Title: Plasma metabolites of Holstein dairy cows around calving, with and without metritis

Metritis is a bacterial infection of the uterus that develops in the first days after calving, when dairy cows face the metabolic strain of starting lactation. In this case-control study, Holstein cows that developed metritis were matched by days in milk with herdmates that stayed healthy. Blood plasma was taken about two weeks before calving, within a day of calving, and on the day of metritis diagnosis, roughly a week after calving. Small molecules were profiled by untargeted gas chromatography time-of-flight mass spectrometry.

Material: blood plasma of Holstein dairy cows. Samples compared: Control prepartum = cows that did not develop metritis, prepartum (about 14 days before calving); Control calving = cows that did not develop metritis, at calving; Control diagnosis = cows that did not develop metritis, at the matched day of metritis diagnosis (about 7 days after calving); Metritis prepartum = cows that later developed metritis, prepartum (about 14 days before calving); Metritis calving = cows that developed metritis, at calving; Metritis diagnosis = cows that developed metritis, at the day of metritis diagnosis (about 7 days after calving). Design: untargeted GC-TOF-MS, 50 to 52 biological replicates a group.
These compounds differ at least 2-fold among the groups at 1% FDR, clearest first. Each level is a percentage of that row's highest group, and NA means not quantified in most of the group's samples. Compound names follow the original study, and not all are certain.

• Lactose | Control prepartum = 6, Control calving = 81, Control diagnosis = 60, Metritis prepartum = 9, Metritis calving = 100, Metritis diagnosis = 48
• N-Acetylglycine | Control prepartum = 12, Control calving = 29, Control diagnosis = 65, Metritis prepartum = 15, Metritis calving = 35, Metritis diagnosis = 100
• Palmitoleic acid | Control prepartum = 15, Control calving = 65, Control diagnosis = 100, Metritis prepartum = 21, Metritis calving = 89, Metritis diagnosis = 80
• Erythritol | Control prepartum = 100, Control calving = 44, Control diagnosis = 19, Metritis prepartum = 93, Metritis calving = 63, Metritis diagnosis = 17
• 2-Hydroxybutyric acid | Control prepartum = 20, Control calving = 51, Control diagnosis = 48, Metritis prepartum = 22, Metritis calving = 87, Metritis diagnosis = 100
• Cholic acid | Control prepartum = 20, Control calving = 80, Control diagnosis = 100, Metritis prepartum = 15, Metritis calving = 52, Metritis diagnosis = 74
• Ribitol | Control prepartum = 31, Control calving = 40, Control diagnosis = 24, Metritis prepartum = 29, Metritis calving = 100, Metritis diagnosis = 24
• Cytidine | Control prepartum = 25, Control calving = 95, Control diagnosis = 79, Metritis prepartum = 27, Metritis calving = 100, Metritis diagnosis = 67
• 5-Aminovaleric acid | Control prepartum = 28, Control calving = 29, Control diagnosis = 34, Metritis prepartum = 28, Metritis calving = 29, Metritis diagnosis = 100
• 3-(4-Hydroxyphenyl)propionic acid | Control prepartum = 40, Control calving = 33, Control diagnosis = 36, Metritis prepartum = 32, Metritis calving = 30, Metritis diagnosis = 100
• Nicotinamide | Control prepartum = 71, Control calving = 37, Control diagnosis = 86, Metritis prepartum = 59, Metritis calving = 30, Metritis diagnosis = 100
• 2-Aminobutyric acid | Control prepartum = 36, Control calving = 47, Control diagnosis = 84, Metritis prepartum = 35, Metritis calving = 49, Metritis diagnosis = 100
• Myristic acid | Control prepartum = 35, Control calving = 70, Control diagnosis = 88, Metritis prepartum = 36, Metritis calving = 100, Metritis diagnosis = 76
• Ornithine | Control prepartum = 100, Control calving = 48, Control diagnosis = 56, Metritis prepartum = 77, Metritis calving = 40, Metritis diagnosis = 50
• Tryptophan | Control prepartum = 100, Control calving = 53, Control diagnosis = 94, Metritis prepartum = 87, Metritis calving = 38, Metritis diagnosis = 80
• Glycine | Control prepartum = 43, Control calving = 62, Control diagnosis = 100, Metritis prepartum = 43, Metritis calving = 54, Metritis diagnosis = 76
• 3-Hydroxybutyric acid | Control prepartum = 44, Control calving = 63, Control diagnosis = 92, Metritis prepartum = 45, Metritis calving = 69, Metritis diagnosis = 100
• Pipecolic acid | Control prepartum = 64, Control calving = 45, Control diagnosis = 100, Metritis prepartum = 54, Metritis calving = 41, Metritis diagnosis = 96
• Xylitol | Control prepartum = 46, Control calving = 56, Control diagnosis = 80, Metritis prepartum = 47, Metritis calving = 65, Metritis diagnosis = 100
• Oxalic acid | Control prepartum = 29, Control calving = 54, Control diagnosis = 52, Metritis prepartum = 30, Metritis calving = 74, Metritis diagnosis = 100
• Glycerol | Control prepartum = 43, Control calving = 80, Control diagnosis = 81, Metritis prepartum = 43, Metritis calving = 100, Metritis diagnosis = 85
• 4-Hydroxyphenyllactic acid | Control prepartum = 100, Control calving = 8, Control diagnosis = 7, Metritis prepartum = 87, Metritis calving = 11, Metritis diagnosis = 8
• Lactic acid | Control prepartum = 75, Control calving = 84, Control diagnosis = 43, Metritis prepartum = 58, Metritis calving = 100, Metritis diagnosis = 53
• Spermidine | Control prepartum = 32, Control calving = 62, Control diagnosis = 100, Metritis prepartum = 28, Metritis calving = 85, Metritis diagnosis = 90
• Maltose | Control prepartum = 42, Control calving = 100, Control diagnosis = 63, Metritis prepartum = 36, Metritis calving = 70, Metritis diagnosis = 54
• Oleic acid | Control prepartum = 44, Control calving = 77, Control diagnosis = 100, Metritis prepartum = 40, Metritis calving = 95, Metritis diagnosis = 90
• Myristoleic acid | Control prepartum = 45, Control calving = 80, Control diagnosis = 91, Metritis prepartum = 46, Metritis calving = 100, Metritis diagnosis = 79
• Sorbitol | Control prepartum = 62, Control calving = 76, Control diagnosis = 43, Metritis prepartum = 60, Metritis calving = 100, Metritis diagnosis = 56
• Citric acid | Control prepartum = 65, Control calving = 70, Control diagnosis = 100, Metritis prepartum = 49, Metritis calving = 41, Metritis diagnosis = 46
• Indole-3-propionic acid | Control prepartum = 93, Control calving = 100, Control diagnosis = 78, Metritis prepartum = 64, Metritis calving = 55, Metritis diagnosis = 49
• Serotonin | Control prepartum = 51, Control calving = 33, Control diagnosis = 45, Metritis prepartum = 69, Metritis calving = 67, Metritis diagnosis = 100
• Trehalose | Control prepartum = 48, Control calving = 65, Control diagnosis = 64, Metritis prepartum = 40, Metritis calving = 100, Metritis diagnosis = 76
• Hydrocinnamic acid | Control prepartum = 100, Control calving = 86, Control diagnosis = 77, Metritis prepartum = 89, Metritis calving = 45, Metritis diagnosis = 72
• Tagatose | Control prepartum = 74, Control calving = 100, Control diagnosis = 77, Metritis prepartum = 42, Metritis calving = 72, Metritis diagnosis = 75
• p-Tolyl glucuronide | Control prepartum = 100, Control calving = 54, Control diagnosis = 35, Metritis prepartum = 99, Metritis calving = 91, Metritis diagnosis = 63

Lactose is highest at calving in both groups, as milk synthesis begins. Free fatty acids such as oleic, palmitoleic and myristic acid, along with glycerol and 3-hydroxybutyric acid, are higher after calving than before, in line with fat mobilization during negative energy balance. 2-Hydroxybutyric acid, often read as a sign of oxidative stress, is highest in cows with metritis at calving and at diagnosis; each group pools first-calf and older cows.